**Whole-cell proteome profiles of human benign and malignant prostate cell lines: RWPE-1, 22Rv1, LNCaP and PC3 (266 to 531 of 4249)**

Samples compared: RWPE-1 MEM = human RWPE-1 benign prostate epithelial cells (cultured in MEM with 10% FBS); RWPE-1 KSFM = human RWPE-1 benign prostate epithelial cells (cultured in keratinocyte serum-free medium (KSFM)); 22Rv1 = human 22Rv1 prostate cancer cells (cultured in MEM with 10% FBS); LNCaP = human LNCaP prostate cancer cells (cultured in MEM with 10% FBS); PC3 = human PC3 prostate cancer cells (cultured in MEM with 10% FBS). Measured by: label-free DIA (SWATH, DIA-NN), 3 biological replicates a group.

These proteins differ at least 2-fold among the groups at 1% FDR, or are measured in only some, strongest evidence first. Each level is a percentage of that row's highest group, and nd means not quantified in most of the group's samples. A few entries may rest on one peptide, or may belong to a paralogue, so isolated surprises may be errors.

symbol	accession	name	RWPE-1 MEM	RWPE-1 KSFM	22Rv1	LNCaP	PC3
OAT	P04181	Ornithine aminotransferase, mitochondrial	100	93	70	16	61
SEPTIN9	Q9UHD8	Septin-9	46	46	15	31	100
PAPSS2	O95340	Bifunctional 3'-phosphoadenosine 5'-phosphosulfate synthase 2	30	10	9	nd	100
SNCG	O76070	Gamma-synuclein	59	100	11	nd	nd
CRYZ	Q08257	Quinone oxidoreductase	13	15	37	49	100
PGM1	P36871	Phosphoglucomutase-1	34	37	16	38	100
NAGA	P17050	Alpha-N-acetylgalactosaminidase	11	11	21	100	16
MCCC1	Q96RQ3	Methylcrotonoyl-CoA carboxylase subunit alpha, mitochondrial	57	71	100	17	17
TACC1	O75410	Transforming acidic coiled-coil-containing protein 1	10	14	11	16	100
SLC25A24	Q6NUK1	Mitochondrial adenyl nucleotide antiporter SLC25A24	97	100	20	17	50
CHDH	Q8NE62	Choline dehydrogenase, mitochondrial	6	9	100	67	7
GPT2	Q8TD30	Alanine aminotransferase 2	13	14	59	100	18
CD63	P08962	CD63 antigen	32	18	48	15	100
RBM47	A0AV96	RNA-binding protein 47	44	22	96	100	13
UGDH	O60701	UDP-glucose 6-dehydrogenase	17	23	100	42	34
VTI1B	Q9UEU0	Vesicle transport through interaction with t-SNAREs homolog 1B	20	15	23	34	100
ASRGL1	Q7L266	Isoaspartyl peptidase/L-asparaginase	14	18	100	87	43
GBA2	Q9HCG7	Non-lysosomal glucosylceramidase	8	nd	14	11	100
JUP	P14923	Junction plakoglobin	100	55	14	34	16
H1-10	Q92522	Histone H1.10	82	96	100	66	19
TAP2	Q03519	Antigen peptide transporter 2	50	36	13	15	100
INF2	Q27J81	Inverted formin-2	40	58	14	14	100
SLC4A2	P04920	Anion exchange protein 2	11	8	100	44	49
CD9	P21926	CD9 antigen	48	54	12	100	36
HK1	P19367	Hexokinase-1	100	100	20	43	83
H2BC12/H2BC12L/H2BC5/…	O60814	Histone H2B type 1-K	63	100	17	16	24
TNS3	Q68CZ2	Tensin-3	34	39	10	nd	100
CARS2	Q9HA77	Probable cysteine--tRNA ligase, mitochondrial	26	27	46	100	15
NADK2	Q4G0N4	NAD kinase 2, mitochondrial	15	19	20	100	18
FUCA1	P04066	Tissue alpha-L-fucosidase	11	12	65	100	83
CTH	P32929	Cystathionine gamma-lyase	15	22	13	100	52
CD44	P16070	CD44 antigen	50	44	10	nd	100
TIA1	P31483	Cytotoxic granule associated RNA binding protein TIA1	22	14	100	47	100
HNRNPA3	P51991	Heterogeneous nuclear ribonucleoprotein A3	82	100	12	50	47
PDF	Q9HBH1	Peptide deformylase, mitochondrial	27	37	35	100	14
DHRS7	Q9Y394	Dehydrogenase/reductase SDR family member 7	21	19	18	100	39
RAB3D	O95716	Ras-related protein Rab-3D	15	25	41	100	88
TCEA1	P23193	Transcription elongation factor A protein 1	55	80	100	75	15
PLOD1	Q02809	Procollagen-lysine,2-oxoglutarate 5-dioxygenase 1	29	18	26	53	100
LRP10	Q7Z4F1	Low-density lipoprotein receptor-related protein 10	100	31	15	8	53
AVL9	Q8NBF6	Late secretory pathway protein AVL9 homolog	16	14	100	71	74
MLF2	Q15773	Myeloid leukemia factor 2	10	7	100	26	27
IRF6	O14896	Interferon regulatory factor 6	100	83	29	51	11
ANXA6	P08133	Annexin A6	10	22	46	20	100
IGSF3	O75054	Immunoglobulin superfamily member 3	100	71	nd	5	nd
TACC2	O95359	Transforming acidic coiled-coil-containing protein 2	91	100	14	26	23
LGALS3BP	Q08380	Galectin-3-binding protein	61	66	20	12	100
CLGN	O14967	Calmegin	nd	8	34	98	100
GSDME	O60443	Gasdermin-E	79	100	14	nd	55
CSTB	P04080	Cystatin-B	22	20	17	27	100
PDLIM7	Q9NR12	PDZ and LIM domain protein 7	49	54	14	16	100
STUB1	Q9UNE7	E3 ubiquitin-protein ligase CHIP	17	21	100	70	44
H4C1	P62805	Histone H4	73	100	15	10	24
SFXN3	Q9BWM7	Sideroflexin-3	100	92	19	63	86
APMAP	Q9HDC9	Adipocyte plasma membrane-associated protein	53	58	16	100	60
DDHD1	Q8NEL9	Phospholipase DDHD1	7	nd	20	19	100
AKR1E2	Q96JD6	1,5-anhydro-D-fructose reductase	34	36	10	100	40
HNRNPH3	P31942	Heterogeneous nuclear ribonucleoprotein H3	69	100	27	13	32
PDK1	Q15118	[Pyruvate dehydrogenase (acetyl-transferring)] kinase isozyme 1, mitochondrial	14	15	30	100	40
ACAA2	P42765	3-ketoacyl-CoA thiolase, mitochondrial	98	100	33	8	70
PAPSS1	O43252	Bifunctional 3'-phosphoadenosine 5'-phosphosulfate synthase 1	25	19	100	38	29
ACADSB	P45954	Short/branched chain specific acyl-CoA dehydrogenase, mitochondrial	21	25	33	100	19
CAPNS1	P04632	Calpain small subunit 1	60	52	18	18	100
ARPC1B	O15143	Actin-related protein 2/3 complex subunit 1B	41	43	49	18	100
H3-3A	P84243	Histone H3.3	68	100	17	10	26
ELAVL2	Q12926	ELAV-like protein 2	83	100	nd	12	48
RIN1	Q13671	Ras and Rab interactor 1	32	50	7	nd	100
ICAM1	P05362	Intercellular adhesion molecule 1	16	8	nd	nd	100
AKR1A1	P14550	Aldo-keto reductase family 1 member A1	41	44	14	100	47
IFIT3	O14879	Interferon-induced protein with tetratricopeptide repeats 3	100	9	nd	nd	40
MTARC1	Q5VT66	Mitochondrial amidoxime-reducing component 1	16	24	56	100	72
GOT1	P17174	Aspartate aminotransferase, cytoplasmic	70	100	48	47	17
CAMK2G	Q13555	Calcium/calmodulin-dependent protein kinase type II subunit gamma	43	24	16	13	100
ACAA1	P09110	3-ketoacyl-CoA thiolase, peroxisomal	15	18	61	100	44
MRRF	Q96E11	Ribosome-recycling factor, mitochondrial	87	100	41	64	15
ACSS1	Q9NUB1	Acetyl-coenzyme A synthetase 2-like, mitochondrial	58	100	12	nd	16
MPC2	O95563	Mitochondrial pyruvate carrier 2	86	100	30	64	14
MAL2	Q969L2	Protein MAL2	29	18	21	17	100
GSDMD	P57764	Gasdermin-D	16	14	83	nd	100
CRTAP	O75718	Cartilage-associated protein	20	18	15	25	100
TFRC	P02786	Transferrin receptor protein 1	22	23	100	24	77
HDHD2	Q9H0R4	Haloacid dehalogenase-like hydrolase domain-containing protein 2	13	18	97	100	26
CBS	P35520	Cystathionine beta-synthase	11	16	100	90	11
MYDGF	Q969H8	Myeloid-derived growth factor	17	16	60	53	100
ELF1	P32519	ETS-related transcription factor Elf-1	100	75	17	24	11
TTLL12	Q14166	Tubulin--tyrosine ligase-like protein 12	42	49	44	100	19
TIMM8B	Q9Y5J9	Mitochondrial import inner membrane translocase subunit Tim8 B	15	10	22	100	18
ELOVL7	A1L3X0	Very long chain fatty acid elongase 7	29	19	11	100	nd
ANXA5	P08758	Annexin A5	30	34	16	26	100
NUP210	Q8TEM1	Nuclear pore membrane glycoprotein 210	20	19	100	93	48
ECHDC3	Q96DC8	Enoyl-CoA hydratase domain-containing protein 3, mitochondrial	13	19	nd	100	nd
HSPG2	P98160	Basement membrane-specific heparan sulfate proteoglycan core protein	9	11	nd	nd	100
DHFR	P00374	Dihydrofolate reductase	20	17	47	100	24
IGFBP3	P17936	Insulin-like growth factor-binding protein 3	100	9	6	nd	nd
IVD	P26440	Isovaleryl-CoA dehydrogenase, mitochondrial	19	23	48	100	49
HSD17B11	Q8NBQ5	Estradiol 17-beta-dehydrogenase 11	14	17	100	33	36
HEBP2	Q9Y5Z4	Heme-binding protein 2	26	21	100	73	17
NYX	Q9GZU5	Nyctalopin	72	100	52	58	18
TMEM59	Q9BXS4	Transmembrane protein 59	100	40	39	14	31
SLC12A4	Q9UP95	Solute carrier family 12 member 4	100	97	16	13	74
EHD4	Q9H223	EH domain-containing protein 4	51	50	19	18	100
SLC25A10	Q9UBX3	Mitochondrial dicarboxylate carrier	22	26	28	100	18
MFGE8	Q08431	Lactadherin	100	85	13	9	12
ACSF2	Q96CM8	Medium-chain acyl-CoA ligase ACSF2, mitochondrial	85	100	7	9	66
CTSZ	Q9UBR2	Cathepsin Z	18	17	61	96	100
CLN5	O75503	Bis(monoacylglycero)phosphate synthase CLN5	9	11	31	100	17
TXNRD2	Q9NNW7	Thioredoxin reductase 2, mitochondrial	18	18	78	100	17
FAH	P16930	Fumarylacetoacetase	17	19	78	100	65
TXNRD1	Q16881	Thioredoxin reductase 1, cytoplasmic	45	47	17	42	100
UBE2E2	Q96LR5	Ubiquitin-conjugating enzyme E2 E2	14	15	84	100	25
SEC11C	Q9BY50	Signal peptidase complex catalytic subunit SEC11C	17	14	100	34	19
LRCH3	Q96II8	DISP complex protein LRCH3	13	8	65	38	100
TPP1	O14773	Tripeptidyl-peptidase 1	23	19	45	100	68
LAD1	O00515	Ladinin-1	100	100	19	24	17
CTSH	P09668	Pro-cathepsin H	27	14	20	100	24
COQ9	O75208	Ubiquinone biosynthesis protein COQ9, mitochondrial	76	100	36	46	17
UNC119B	A6NIH7	Protein unc-119 homolog B	15	17	100	39	49
RAB3A	P20336	Ras-related protein Rab-3A	14	12	50	100	32
EZR	P15311	Ezrin	100	67	34	18	64
EPB41L1	Q9H4G0	Band 4.1-like protein 1	100	27	16	28	49
ATP1B1	P05026	Sodium/potassium-transporting ATPase subunit beta-1	19	20	53	100	22
CUTC	Q9NTM9	Copper homeostasis protein cutC homolog	73	100	24	13	11
TMEM63A	O94886	Mechanosensitive cation channel TMEM63A	37	21	12	10	100
CANT1	Q8WVQ1	Soluble calcium-activated nucleotidase 1	23	13	27	74	100
TAP1	Q03518	Antigen peptide transporter 1	50	36	17	20	100
FLNC	Q14315	Filamin-C	8	8	15	10	100
NTPCR	Q9BSD7	Cancer-related nucleoside-triphosphatase	22	29	100	94	43
MSH2	P43246	DNA mismatch repair protein Msh2	97	100	18	nd	63
ABCC1	P33527	Multidrug resistance-associated protein 1	23	26	20	100	25
SWAP70	Q9UH65	Switch-associated protein 70	100	82	18	20	40
THNSL1	Q8IYQ7	Threonine synthase-like 1	21	26	56	100	19
CRELD2	Q6UXH1	Protein disulfide isomerase CRELD2	8	11	100	26	19
GMPPB	Q9Y5P6	Mannose-1-phosphate guanylyltransferase catalytic subunit beta	21	25	100	81	64
TST	Q16762	Thiosulfate sulfurtransferase	20	21	52	100	44
FUCA2	Q9BTY2	Plasma alpha-L-fucosidase	22	16	63	100	52
AMACR	Q9UHK6	Alpha-methylacyl-CoA racemase	nd	13	21	100	62
KRT18	P05783	Keratin, type I cytoskeletal 18	23	13	19	100	63
ANXA11	P50995	Annexin A11	59	34	18	12	100
PERP	Q96FX8	p53 apoptosis effector related to PMP-22	100	83	15	25	10
RTL8A	Q9BWD3	Retrotransposon Gag-like protein 8A	14	22	100	56	87
RAC2	P15153	Ras-related C3 botulinum toxin substrate 2	16	9	7	nd	100
ETFA	P13804	Electron transfer flavoprotein subunit alpha, mitochondrial	45	57	50	100	19
ACADVL	P49748	Very long-chain specific acyl-CoA dehydrogenase, mitochondrial	20	26	71	100	57
GPX1	P07203	Glutathione peroxidase 1	89	100	26	47	17
SPATA20	Q8TB22	Spermatogenesis-associated protein 20	15	20	84	81	100
STAU1	O95793	Double-stranded RNA-binding protein Staufen homolog 1	28	17	60	48	100
NT5DC3	Q86UY8	5'-nucleotidase domain-containing protein 3	17	22	68	82	100
MAGED1	Q9Y5V3	Melanoma-associated antigen D1	14	5	21	14	100
NPEPPS	P55786	Puromycin-sensitive aminopeptidase	25	23	31	41	100
MAN2B1	O00754	Lysosomal alpha-mannosidase	27	18	40	100	88
CCDC51	Q96ER9	Mitochondrial potassium channel	19	28	72	100	24
BCL2L1	Q07817	Bcl-2-like protein 1	74	74	15	23	100
SARG	Q9BW04	Specifically androgen-regulated gene protein	100	51	75	63	19
HAX1	O00165	HCLS1-associated protein X-1	20	21	100	77	44
SUMF2	Q8NBJ7	Inactive C-alpha-formylglycine-generating enzyme 2	23	20	85	100	18
ARFGAP3	Q9NP61	ADP-ribosylation factor GTPase-activating protein 3	20	25	79	100	74
GGH	Q92820	Gamma-glutamyl hydrolase	21	24	100	31	16
SGSH	P51688	N-sulphoglucosamine sulphohydrolase	14	12	41	100	96
ZFYVE1	Q9HBF4	Zinc finger FYVE domain-containing protein 1	21	17	nd	11	100
SLC25A1	P53007	Tricarboxylate transport protein, mitochondrial	23	28	85	100	40
PSPH	P78330	Phosphoserine phosphatase	20	27	48	100	40
EXD2	Q9NVH0	Exonuclease 3'-5' domain-containing protein 2	19	23	16	31	100
MROH1	Q8NDA8	Maestro heat-like repeat-containing protein family member 1	35	30	50	18	100
RAB27B	O00194	Ras-related protein Rab-27B	13	nd	11	14	100
FDXR	P22570	NADPH:adrenodoxin oxidoreductase, mitochondrial	47	55	20	100	41
SEC23A	Q15436	Protein transport protein Sec23A	22	23	32	45	100
COQ7	Q99807	NADPH-dependent 3-demethoxyubiquinone 3-hydroxylase, mitochondrial	95	100	59	17	15
HSPA1A/HSPA1B	P0DMV8	Heat shock 70 kDa protein 1A	100	53	23	29	34
SLC25A20	O43772	Mitochondrial carnitine/acylcarnitine carrier protein	22	25	100	96	74
EPS8L2	Q9H6S3	Epidermal growth factor receptor kinase substrate 8-like protein 2	100	65	30	22	60
SLC27A3	Q5K4L6	Long-chain fatty acid transport protein 3	13	20	100	nd	67
GUSB	P08236	Beta-glucuronidase	26	19	22	100	24
PPIC	P45877	Peptidyl-prolyl cis-trans isomerase C	91	100	47	13	53
UBL5	Q9BZL1	Ubiquitin-like protein 5	41	20	37	39	100
NRBF2	Q96F24	Nuclear receptor-binding factor 2	26	22	6	nd	100
IDH1	O75874	Isocitrate dehydrogenase [NADP] cytoplasmic	22	31	100	83	22
CBX5	P45973	Chromobox protein homolog 5	56	100	32	27	16
SLC45A3	Q96JT2	Solute carrier family 45 member 3	nd	nd	11	100	nd
MYOF	Q9NZM1	Myoferlin	100	61	1	10	83
NMT1	P30419	Glycylpeptide N-tetradecanoyltransferase 1	63	71	36	21	100
TUBB6	Q9BUF5	Tubulin beta-6 chain	100	90	74	19	64
CISD3	P0C7P0	CDGSH iron-sulfur domain-containing protein 3, mitochondrial	19	22	43	100	13
NENF	Q9UMX5	Neudesin	22	17	60	53	100
SLC7A1	P30825	High affinity cationic amino acid transporter 1	60	57	29	100	19
IQSEC2	Q5JU85	IQ motif and SEC7 domain-containing protein 2	10	12	100	28	46
SMPDL3A	Q92484	Cyclic GMP-AMP phosphodiesterase SMPDL3A	25	18	100	34	14
GGCT	O75223	Gamma-glutamylcyclotransferase	26	31	45	100	15
PLBD2	Q8NHP8	Putative phospholipase B-like 2	22	16	75	89	100
CPNE1	Q99829	Copine-1	84	100	22	28	82
THG1L	Q9NWX6	Probable tRNA(His) guanylyltransferase	86	100	14	46	61
PPP3CB	P16298	Serine/threonine-protein phosphatase 2B catalytic subunit beta isoform	38	39	27	12	100
ACY1	Q03154	Aminoacylase-1	22	36	69	100	25
DBT	P11182	Lipoamide acyltransferase component of branched-chain alpha-keto acid dehydrogenase complex, mitochondrial	34	35	35	100	18
FAM169A	Q9Y6X4	Soluble lamin-associated protein of 75 kDa	100	85	30	64	14
SPRYD4	Q8WW59	SPRY domain-containing protein 4	38	38	39	100	17
MKI67	P46013	Proliferation marker protein Ki-67	65	100	32	18	38
SLC25A11	Q02978	Mitochondrial 2-oxoglutarate/malate carrier protein	48	54	66	100	23
ANKMY2	Q8IV38	Ankyrin repeat and MYND domain-containing protein 2	16	12	33	23	100
MSH6	P52701	DNA mismatch repair protein Msh6	98	100	8	nd	67
ARHGEF1	Q92888	Rho guanine nucleotide exchange factor 1	89	85	23	19	100
PGM2L1	Q6PCE3	Glucose 1,6-bisphosphate synthase	13	12	nd	8	100
SYNGR2	O43760	Synaptogyrin-2	24	20	63	90	100
SNX27	Q96L92	Sorting nexin-27	18	22	100	27	32
NLN	Q9BYT8	Neurolysin, mitochondrial	53	68	57	100	16
PTGFRN	Q9P2B2	Prostaglandin F2 receptor negative regulator	53	44	14	100	58
IKBIP	Q70UQ0	Inhibitor of nuclear factor kappa-B kinase-interacting protein	62	83	19	25	100
CBR1	P16152	Carbonyl reductase [NADPH] 1	53	66	23	19	100
MRE11	P49959	Double-strand break repair protein MRE11	88	100	10	77	45
AFDN	P55196	Afadin	100	84	68	22	22
TMBIM1	Q969X1	Protein lifeguard 3	100	47	nd	15	nd
ABAT	P80404	4-aminobutyrate aminotransferase, mitochondrial	16	17	20	100	nd
SIPA1L1	O43166	Signal-induced proliferation-associated 1-like protein 1	26	32	19	13	100
KYAT3	Q6YP21	Kynurenine--oxoglutarate transaminase 3	81	100	34	22	41
ERLIN2	O94905	Erlin-2	17	16	100	67	28
NDRG1	Q92597	Protein NDRG1	87	100	20	24	77
CYB561	P49447	Transmembrane ascorbate-dependent reductase CYB561	18	25	26	100	34
LPCAT1	Q8NF37	Lysophosphatidylcholine acyltransferase 1	21	19	36	17	100
LYRM7	Q5U5X0	Complex III assembly factor LYRM7	83	100	50	89	14
OSTF1	Q92882	Osteoclast-stimulating factor 1	100	90	21	35	29
MCU	Q8NE86	Calcium uniporter protein, mitochondrial	100	100	25	28	22
PSMD5	Q16401	26S proteasome non-ATPase regulatory subunit 5	82	100	37	23	38
SUGT1	Q9Y2Z0	Protein SGT1 homolog	100	91	63	19	61
MGST3	O14880	Glutathione S-transferase 3, mitochondrial	94	100	17	39	65
PLEKHA1	Q9HB21	Pleckstrin homology domain-containing family A member 1	94	100	15	17	21
IFRD1	O00458	Interferon-related developmental regulator 1	13	100	25	37	22
NSF	P46459	Vesicle-fusing ATPase	28	22	36	55	100
ENO2	P09104	Gamma-enolase	18	15	98	34	100
SUPT16H	Q9Y5B9	FACT complex subunit SPT16	66	100	41	22	21
UPP1	Q16831	Uridine phosphorylase 1	14	8	nd	12	100
CKAP4	Q07065	Cytoskeleton-associated protein 4	23	24	56	54	100
RPLP1	P05386	Large ribosomal subunit protein P1	79	100	12	11	17
IDH2	P48735	Isocitrate dehydrogenase [NADP], mitochondrial	45	53	27	100	23
AK3	Q9UIJ7	GTP:AMP phosphotransferase AK3, mitochondrial	24	26	25	100	29
PRNP	P04156	Major prion protein	37	22	13	19	100
PI4K2A	Q9BTU6	Phosphatidylinositol 4-kinase type 2-alpha	100	81	17	26	29
RRM2	P31350	Ribonucleoside-diphosphate reductase subunit M2	20	19	33	26	100
WLS	Q5T9L3	Protein wntless homolog	55	100	5	5	20
PARVA	Q9NVD7	Alpha-parvin	68	62	19	29	100
TBC1D24	Q9ULP9	TBC1 domain family member 24	17	23	100	88	57
ALDH1B1	P30837	Aldehyde dehydrogenase X, mitochondrial	35	47	24	100	22
GAPVD1	Q14C86	GTPase-activating protein and VPS9 domain-containing protein 1	91	100	39	21	35
FBXL18	Q96ME1	F-box/LRR-repeat protein 18	100	80	43	18	65
ATP1B3	P54709	Sodium/potassium-transporting ATPase subunit beta-3	72	100	27	73	21
ENDOD1	O94919	Endonuclease domain-containing 1 protein	28	26	11	100	37
CLDN3	O15551	Claudin-3	85	22	12	19	100
CAT	P04040	Catalase	21	21	88	100	57
MYO1D	O94832	Unconventional myosin-Id	23	20	35	18	100
CTNNB1	P35222	Catenin beta-1	23	33	81	100	61
SYNJ2BP	P57105	Synaptojanin-2-binding protein	26	20	21	42	100
DARS2	Q6PI48	Aspartate--tRNA ligase, mitochondrial	46	65	100	63	22
PDE12	Q6L8Q7	2',5'-phosphodiesterase 12	23	24	100	83	48
ECI2	O75521	Enoyl-CoA delta isomerase 2	21	29	66	100	92
HADH	Q16836	Hydroxyacyl-coenzyme A dehydrogenase, mitochondrial	39	44	65	100	24
CTBS	Q01459	Di-N-acetylchitobiase	13	nd	20	100	14
HDHD5	Q9BXW7	Haloacid dehalogenase-like hydrolase domain-containing 5	25	29	66	100	25
STING1	Q86WV6	Stimulator of interferon genes protein	14	14	nd	nd	100
SEC24C	P53992	Protein transport protein Sec24C	25	28	24	33	100
TMEM186	Q96B77	Transmembrane protein 186	72	72	55	100	14
RRBP1	Q9P2E9	Ribosome-binding protein 1	44	32	22	33	100
FMC1	Q96HJ9	Protein FMC1 homolog	14	13	40	100	19
PCBD1	P61457	Pterin-4-alpha-carbinolamine dehydratase	22	20	100	96	99
FUT8	Q9BYC5	Alpha-(1,6)-fucosyltransferase	17	17	14	17	100
DDB2	Q92466	DNA damage-binding protein 2	86	100	31	42	20
CCDC50	Q8IVM0	Coiled-coil domain-containing protein 50	41	27	14	31	100
C2orf76	Q3KRA6	UPF0538 protein C2orf76	26	10	25	100	27
APPL2	Q8NEU8	DCC-interacting protein 13-beta	21	18	48	57	100